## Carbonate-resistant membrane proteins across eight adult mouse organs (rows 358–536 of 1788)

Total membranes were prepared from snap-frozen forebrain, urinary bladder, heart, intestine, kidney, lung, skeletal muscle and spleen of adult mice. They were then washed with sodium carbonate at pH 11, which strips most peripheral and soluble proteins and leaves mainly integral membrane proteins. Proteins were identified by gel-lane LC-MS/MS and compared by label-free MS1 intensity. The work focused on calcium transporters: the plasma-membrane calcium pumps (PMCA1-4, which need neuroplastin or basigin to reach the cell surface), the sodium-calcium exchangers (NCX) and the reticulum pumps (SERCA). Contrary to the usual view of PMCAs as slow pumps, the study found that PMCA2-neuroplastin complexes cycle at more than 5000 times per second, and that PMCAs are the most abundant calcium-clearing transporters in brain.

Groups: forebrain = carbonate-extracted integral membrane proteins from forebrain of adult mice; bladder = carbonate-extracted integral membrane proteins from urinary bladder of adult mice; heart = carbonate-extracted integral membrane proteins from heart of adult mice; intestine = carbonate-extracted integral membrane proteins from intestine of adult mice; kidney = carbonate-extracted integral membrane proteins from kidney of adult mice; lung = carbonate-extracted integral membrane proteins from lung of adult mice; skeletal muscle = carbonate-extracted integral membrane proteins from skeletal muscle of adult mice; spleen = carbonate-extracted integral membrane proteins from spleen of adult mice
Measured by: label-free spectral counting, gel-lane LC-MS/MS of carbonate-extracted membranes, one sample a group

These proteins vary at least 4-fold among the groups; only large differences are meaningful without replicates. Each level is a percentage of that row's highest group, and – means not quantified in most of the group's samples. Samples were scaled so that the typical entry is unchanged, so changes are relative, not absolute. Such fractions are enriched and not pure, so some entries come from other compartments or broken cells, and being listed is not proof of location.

gene,accession,description,forebrain,bladder,heart,intestine,kidney,lung,skeletal muscle,spleen
Atp6v1c1,Q9Z1G3,V-type proton ATPase subunit C 1,74,–,–,12,100,8,–,14
Mpc2,Q9D023,Mitochondrial pyruvate carrier 2,33,26,100,25,68,26,52,22
Cp,Q61147,Ceruloplasmin,–,19,62,4,17,58,25,100
Itgad,Q3V0T4,Integrin alpha-D,2,–,–,8,2,6,–,100
Myo1d,Q5SYD0,Unconventional myosin-Id,53,26,3,100,41,95,–,14
Epcam,Q99JW5,Epithelial cell adhesion molecule,–,11,–,100,39,16,–,10
Nptn,P97300,Neuroplastin,100,23,30,27,29,23,25,23
Ass1,P16460,Argininosuccinate synthase,11,15,–,4,100,8,–,31
Fh,P97807,"Fumarate hydratase, mitochondrial",70,27,78,10,36,20,100,16
Stim1,P70302,Stromal interaction molecule 1,20,51,6,40,2,49,100,42
Gpi,P06745,Glucose-6-phosphate isomerase,99,53,24,24,22,43,100,35
Lrpprc,Q6PB66,"Leucine-rich PPR motif-containing protein, mitochondrial",63,32,36,–,16,11,100,2
Cybb,Q61093,NADPH oxidase 2,–,8,15,28,–,62,13,100
Atp2a3,Q64518,Sarcoplasmic/endoplasmic reticulum calcium ATPase 3,–,4,15,60,–,70,25,100
Mcu,Q3UMR5,"Calcium uniporter protein, mitochondrial",54,100,18,84,24,48,28,46
Sirpa,P97797,Tyrosine-protein phosphatase non-receptor type substrate 1,100,4,3,6,6,18,–,28
Slc8a1,P70414,Sodium/calcium exchanger 1,84,19,100,4,36,3,–,14
Cox6b1,P56391,Cytochrome c oxidase subunit 6B1,36,27,100,42,58,23,79,34
Acadl,P51174,"Long-chain specific acyl-CoA dehydrogenase, mitochondrial",16,66,100,2,46,41,98,16
Lactb,Q9EP89,"Serine beta-lactamase-like protein LACTB, mitochondrial",27,39,48,8,100,27,35,25
Tmem38a,Q3TMP8,Trimeric intracellular cation channel type A,16,12,46,–,–,–,100,–
Idh3a,Q9D6R2,"Isocitrate dehydrogenase [NAD] subunit alpha, mitochondrial",86,30,59,14,24,19,100,5
Prodh,Q9WU79,"Proline dehydrogenase 1, mitochondrial",12,14,37,21,100,20,3,5
Ap2m1,P84091,AP-2 complex subunit mu,100,20,9,25,16,34,13,44
Hspa12a,Q8K0U4,Heat shock 70 kDa protein 12A,100,16,–,–,6,8,10,4
Pzp,Q61838,Pregnancy zone protein,–,26,59,–,14,100,16,42
Aldh1a1,P24549,Aldehyde dehydrogenase 1A1,–,18,6,23,–,100,–,2
Tns1,E9Q0S6,Tensin-1,–,100,16,–,4,74,–,11
Npc1l1,Q6T3U4,NPC1-like intracellular cholesterol transporter 1,–,2,–,100,–,2,3,4
Tm9sf2,P58021,Transmembrane 9 superfamily member 2,26,34,28,100,50,33,20,55
Galnt7,Q80VA0,N-acetylgalactosaminyltransferase 7,–,12,–,100,4,2,–,18
Pld1,Q9Z280,Phospholipase D1,–,8,–,100,8,12,–,6
Lman1,Q9D0F3,Protein ERGIC-53,7,38,38,100,58,48,39,75
Fgb,Q8K0E8,Fibrinogen beta chain,–,30,91,4,4,100,7,31
Tf,Q921I1,Serotransferrin,7,58,76,6,35,100,53,17
Ehd4,Q9EQP2,EH domain-containing protein 4,2,52,91,33,27,100,26,48
Plvap,Q91VC4,Plasmalemma vesicle-associated protein,–,16,9,29,46,100,3,50
Lcp1,Q61233,Plastin-2,2,4,3,6,19,41,–,100
Sec61a1,P61620,Protein transport protein Sec61 subunit alpha isoform 1,19,54,35,92,56,52,23,100
L1cam,P11627,Neural cell adhesion molecule L1,100,12,–,21,6,–,–,–
Atl1,Q8BH66,Atlastin-1,100,12,6,4,2,5,13,2
Epha4,Q03137,Ephrin type-A receptor 4,100,–,6,2,–,2,–,2
Tubb3,Q9ERD7,Tubulin beta-3 chain,100,14,–,2,–,2,7,2
Abat,P61922,"4-aminobutyrate aminotransferase, mitochondrial",100,4,–,–,19,–,3,–
Ugt2b34,Q8K154,UDP-glucuronosyltransferase,–,51,–,100,17,–,–,–
Slc12a7,Q9WVL3,Solute carrier family 12 member 7,–,43,74,100,66,23,–,39
Ndufa11,Q9D8B4,NADH dehydrogenase [ubiquinone] 1 alpha subcomplex subunit 11,17,14,100,13,45,11,37,17
Ndufa6,Q9CQZ5,NADH dehydrogenase [ubiquinone] 1 alpha subcomplex subunit 6,34,27,100,30,30,14,54,25
Ndufs4,Q9CXZ1,"NADH dehydrogenase [ubiquinone] iron-sulfur protein 4, mitochondrial",39,23,100,32,38,19,51,25
Slc25a42,Q8R0Y8,Mitochondrial coenzyme A transporter SLC25A42,22,10,100,9,62,11,37,11
Gnb1,P62874,Guanine nucleotide-binding protein G(I)/G(S)/G(T) subunit beta-1,100,37,23,43,41,39,24,34
Bcam,Q9R069,Basal cell adhesion molecule,2,25,62,4,9,100,7,23
Sqor,Q9R112,"Sulfide:quinone oxidoreductase, mitochondrial",5,100,69,65,93,88,48,50
Postn,Q62009,Periostin,–,100,–,11,–,64,3,–
Ano6,Q6P9J9,Anoctamin-6,–,38,7,100,52,48,24,77
Slc12a2,P55012,Solute carrier family 12 member 2,91,21,3,100,22,34,96,36
Slc25a24,Q8BMD8,Mitochondrial adenyl nucleotide antiporter SLC25A24,10,92,29,100,15,66,21,40
Anxa13,Q99JG3,Annexin A13,–,–,–,100,22,–,–,–
Susd2,Q9DBX3,Sushi domain-containing protein 2,10,52,3,44,100,11,10,48
Cavin1,O54724,Caveolae-associated protein 1,–,78,99,53,9,74,100,50
Plin4,O88492,Perilipin-4,–,69,96,13,2,7,100,–
Slc27a1,Q60714,Long-chain fatty acid transport protein 1,32,40,96,37,35,29,100,8
Pgam2,O70250,Phosphoglycerate mutase 2,17,11,33,2,11,7,100,–
Epb41l2,O70318,Band 4.1-like protein 2,84,44,13,18,2,76,100,70
Scn7a,B1AYL1,Sodium channel protein type 7 subunit alpha,2,51,3,24,2,100,–,–
Glul,P15105,Glutamine synthetase,100,4,10,–,9,7,3,2
Gfap,P03995,Glial fibrillary acidic protein,100,–,–,–,–,–,–,2
Mgst3,Q9CPU4,"Glutathione S-transferase 3, mitochondrial",33,32,100,53,42,16,84,18
Tagln,P37804,Transgelin,–,100,–,9,–,7,–,–
Fmnl1,Q9JL26,Formin-like protein 1,–,–,–,2,–,15,3,100
Itga6,Q61739,Integrin alpha-6,5,34,37,100,84,49,24,84
Cnnm4,Q69ZF7,Metal transporter CNNM4,–,2,–,100,9,4,–,2
Gk,Q64516,Glycerol kinase,91,15,98,36,100,9,–,34
Ganab,Q8BHN3,Neutral alpha-glucosidase AB,58,47,34,34,100,44,18,28
Aoc3,O70423,Amine oxidase [copper-containing] 3,–,100,38,75,25,32,78,18
Itgav,P43406,Integrin alpha-V,56,100,10,48,41,45,14,38
Uba1,Q02053,Ubiquitin-like modifier-activating enzyme 1,100,72,17,29,16,60,18,68
Iqsec2,Q5DU25,IQ motif and SEC7 domain-containing protein 2,100,4,–,2,2,4,–,4
Acta1,P68134,"Actin, alpha skeletal muscle",15,17,21,7,20,30,100,16
Sucla2,Q9Z2I9,"Succinate--CoA ligase [ADP-forming] subunit beta, mitochondrial",80,39,92,36,27,19,100,14
Mogs,Q80UM7,Mannosyl-oligosaccharide glucosidase,26,48,10,100,68,56,7,90
Faah,O08914,Fatty-acid amide hydrolase 1,49,24,–,100,59,34,–,6
H2-K1,P01901,"H-2 class I histocompatibility antigen, K-B alpha chain",–,24,21,100,20,60,25,86
Ndufb4,Q9CQC7,NADH dehydrogenase [ubiquinone] 1 beta subcomplex subunit 4,34,24,100,23,36,15,58,28
Acadm,P45952,"Medium-chain specific acyl-CoA dehydrogenase, mitochondrial",8,35,100,11,59,23,68,8
Ndufb8,Q9D6J5,"NADH dehydrogenase [ubiquinone] 1 beta subcomplex subunit 8, mitochondrial",36,20,100,27,55,19,68,30
Ucp1,P12242,Mitochondrial brown fat uncoupling protein 1,–,18,100,–,41,–,58,–
Cemip2,Q5FWI3,Cell surface hyaluronidase,–,–,–,5,–,100,7,6
Hspa12b,Q9CZJ2,Heat shock 70 kDa protein 12B,10,42,90,9,7,100,40,2
Itgb3,O54890,Integrin beta-3,–,49,59,23,2,61,–,100
Itga5,P11688,Integrin alpha-5,–,100,28,25,2,15,15,25
Smtn,Q921U8,Smoothelin,–,100,–,14,–,2,–,2
Akap5,D3YVF0,A-kinase anchor protein 5,100,2,–,–,–,61,–,6
Kcnab2,P62482,Voltage-gated potassium channel subunit beta-2,100,–,–,–,–,–,–,6
Cyp2b10,P12791,Cytochrome P450 2B10,–,–,14,100,–,79,–,–
Mia2,Q91ZV0,Melanoma inhibitory activity protein 2,11,27,18,100,65,31,26,43
Hsd17b11,Q9EQ06,Estradiol 17-beta-dehydrogenase 11,34,65,35,100,99,65,11,43
Atp6v1e1,P50518,V-type proton ATPase subunit E 1,71,4,–,23,100,15,7,25
Igf2r,Q07113,Cation-independent mannose-6-phosphate receptor,8,79,25,89,100,25,15,33
Cgnl1,Q6AW69,Cingulin-like protein 1,–,–,–,–,100,8,–,–
Pls1,Q3V0K9,Plastin-1,3,–,–,61,100,8,–,–
Cyb5r1,Q9DB73,NADH-cytochrome b5 reductase 1,53,34,67,24,23,45,100,52
Mpc1,P63030,Mitochondrial pyruvate carrier 1,19,16,100,9,66,10,60,15
Nipsnap2,O55126,Protein NipSnap homolog 2,40,20,100,12,12,20,78,19
Slc16a1,P53986,Monocarboxylate transporter 1,27,23,100,52,45,37,45,44
Spg7,Q3ULF4,Mitochondrial inner membrane m-AAA protease component paraplegin,27,18,100,43,52,23,22,19
Tmem143,Q8VD26,Transmembrane protein 143,8,14,100,5,21,4,56,10
Clca4b,Q3UW98,Chloride channel accessory 4B,–,2,–,100,–,–,–,–
Man1a1,P45700,"Mannosyl-oligosaccharide 1,2-alpha-mannosidase IA",–,37,–,100,50,10,–,38
Gnaz,O70443,Guanine nucleotide-binding protein G(z) subunit alpha,100,5,–,–,5,6,–,30
Nckap1,P28660,Nck-associated protein 1,100,23,–,7,14,30,–,6
Prkcg,P63318,Protein kinase C gamma type,100,2,–,–,–,–,–,2
Slc5a2,Q923I7,Sodium/glucose cotransporter 2,–,–,–,2,100,–,–,–
Dpep1,P31428,Dipeptidase 1,–,55,90,77,100,71,87,23
Vcam1,P29533,Vascular cell adhesion protein 1,14,–,–,–,–,16,–,100
Col6a4,A2AX52,Collagen alpha-4(VI) chain,–,–,–,100,–,–,–,9
Abhd6,Q8R2Y0,Monoacylglycerol lipase ABHD6,44,21,–,100,12,4,8,9
Itga3,Q62470,Integrin alpha-3,–,52,–,100,46,90,–,9
Plin1,Q8CGN5,Perilipin-1,–,54,55,34,12,18,100,6
Actn4,P57780,Alpha-actinin-4,19,73,4,42,100,71,4,63
Ppp2r1a,Q76MZ3,Serine/threonine-protein phosphatase 2A 65 kDa regulatory subunit A alpha isoform,100,61,11,5,7,61,15,24
Crmp1,P97427,Dihydropyrimidinase-related protein 1,100,2,–,–,–,4,–,2
Oxct1,Q9D0K2,"Succinyl-CoA:3-ketoacid coenzyme A transferase 1, mitochondrial",100,38,67,–,51,10,54,7
Ndufb11,O09111,"NADH dehydrogenase [ubiquinone] 1 beta subcomplex subunit 11, mitochondrial",42,12,100,22,49,12,77,26
Pecam1,Q08481,Platelet endothelial cell adhesion molecule,–,21,34,22,25,100,19,74
Fmo3,P97501,Flavin-containing monooxygenase 3,–,–,11,2,2,100,–,–
Pfkp,Q9WUA3,"ATP-dependent 6-phosphofructokinase, platelet type",90,100,–,94,2,18,–,18
Ermp1,Q3UVK0,Endoplasmic reticulum metallopeptidase 1,17,100,11,67,27,31,31,50
Cald1,E9QA15,Caldesmon 1,–,100,–,–,2,12,–,26
Ly75,Q60767,Lymphocyte antigen 75,–,–,–,100,–,21,–,11
Prxl2a,Q9CYH2,Peroxiredoxin-like 2A,40,34,49,100,65,37,47,15
Nceh1,Q8BLF1,Neutral cholesterol ester hydrolase 1,71,19,87,48,100,64,44,47
Aldh1l1,Q8R0Y6,Cytosolic 10-formyltetrahydrofolate dehydrogenase,31,–,–,–,100,–,–,2
Hnrnpm,Q9D0E1,Heterogeneous nuclear ribonucleoprotein M,14,36,–,20,5,17,4,100
Gpm6a,P35802,Neuronal membrane glycoprotein M6-a,100,12,4,10,40,21,–,11
Cadm3,Q99N28,Cell adhesion molecule 3,100,12,4,5,–,2,28,7
Mpp2,Q9WV34,MAGUK p55 subfamily member 2,100,–,–,–,–,21,–,9
Aqp1,Q02013,Aquaporin-1,6,32,99,38,78,100,44,74
Atl3,Q91YH5,Atlastin-3,20,100,46,58,61,92,32,58
Uggt1,Q6P5E4,UDP-glucose:glycoprotein glucosyltransferase 1,37,61,23,28,68,50,100,22
Etfa,Q99LC5,"Electron transfer flavoprotein subunit alpha, mitochondrial",32,39,84,15,38,17,100,20
Ano10,Q8BH79,Anoctamin-10,9,90,4,69,15,40,100,38
Micos13,Q8R404,MICOS complex subunit MIC13,32,27,100,20,48,19,44,27
Mtnd1,P03888,NADH-ubiquinone oxidoreductase chain 1,35,25,100,33,38,13,56,27
Ndufs5,Q99LY9,NADH dehydrogenase [ubiquinone] iron-sulfur protein 5,43,25,100,18,63,13,68,29
Ptges2,Q8BWM0,Prostaglandin E synthase 2,23,17,100,23,76,21,16,23
Kiaa0319l,Q8K135,Dyslexia-associated protein KIAA0319-like protein,6,–,–,100,13,8,–,2
Jak1,P52332,Tyrosine-protein kinase JAK1,9,15,–,28,3,32,8,100
Enpp3,Q6DYE8,Ectonucleotide pyrophosphatase/phosphodiesterase family member 3,–,35,4,90,100,11,4,2
Cat,P24270,Catalase,3,22,12,31,85,100,4,11
Prkar2b,P31324,cAMP-dependent protein kinase type II-beta regulatory subunit,100,2,–,13,3,24,4,5
Cand1,Q6ZQ38,Cullin-associated NEDD8-dissociated protein 1,100,55,–,16,18,45,–,25
Lsamp,Q8BLK3,Limbic system-associated membrane protein,100,5,–,5,–,2,–,–
Basp1,Q91XV3,Brain acid soluble protein 1,100,7,–,–,–,6,–,28
Slc25a22,Q9D6M3,Mitochondrial glutamate carrier 1,100,20,67,42,39,21,25,23
Fhl1,P97447,Four and a half LIM domains protein 1,9,100,24,21,10,71,82,44
Mcam,Q8R2Y2,Cell surface glycoprotein MUC18,12,100,16,29,3,71,16,7
Tm9sf3,Q9ET30,Transmembrane 9 superfamily member 3,33,43,32,100,63,37,25,70
Tap2,P36371,Antigen peptide transporter 2,–,28,–,100,–,56,4,100
Epx,P49290,Eosinophil peroxidase,–,18,–,74,–,76,8,100
Vwa8,Q8CC88,von Willebrand factor A domain-containing protein 8,3,36,76,19,100,4,46,2
Pacsin3,Q99JB8,Protein kinase C and casein kinase II substrate protein 3,6,3,40,–,16,7,100,–
Cox6a2,P43023,"Cytochrome c oxidase subunit 6A2, mitochondrial",–,–,100,–,–,2,38,–
Crat,P47934,Carnitine O-acetyltransferase,9,5,100,–,8,7,63,–
Ptgis,O35074,Prostacyclin synthase,–,100,44,11,–,81,–,38
Efr3b,Q6ZQ18,Protein EFR3 homolog B,100,–,–,19,–,–,–,–
Bin1,O08539,Myc box-dependent-interacting protein 1,100,5,–,–,–,2,93,–
Adgrl1,Q80TR1,Adhesion G protein-coupled receptor L1,100,–,4,–,3,–,–,–
Adcy5,P84309,Adenylate cyclase type 5,100,8,–,8,8,–,–,–
Mfn2,Q80U63,Mitofusin-2,100,36,61,37,29,20,34,17
H2-Ab1,P14483,"H-2 class II histocompatibility antigen, A beta chain",–,28,24,84,11,62,21,100
Ddx3x,Q62167,ATP-dependent RNA helicase DDX3X,18,34,8,30,19,24,8,100
Tjp1,P39447,Tight junction protein 1,12,13,–,–,–,100,–,2
Nbas,E9Q411,Neuroblastoma amplified sequence,3,36,–,100,8,18,–,36
Pigr,O70570,Polymeric immunoglobulin receptor,–,3,–,100,8,4,–,–
Aldob,Q91Y97,Fructose-bisphosphate aldolase B,–,3,–,54,100,–,–,–
Hyou1,Q9JKR6,Hypoxia up-regulated protein 1,58,37,20,41,100,29,–,19
Pygb,Q8CI94,"Glycogen phosphorylase, brain form",81,100,50,3,–,14,–,19
Pgm5,Q8BZF8,Phosphoglucomutase-like protein 5,–,100,–,19,–,2,–,–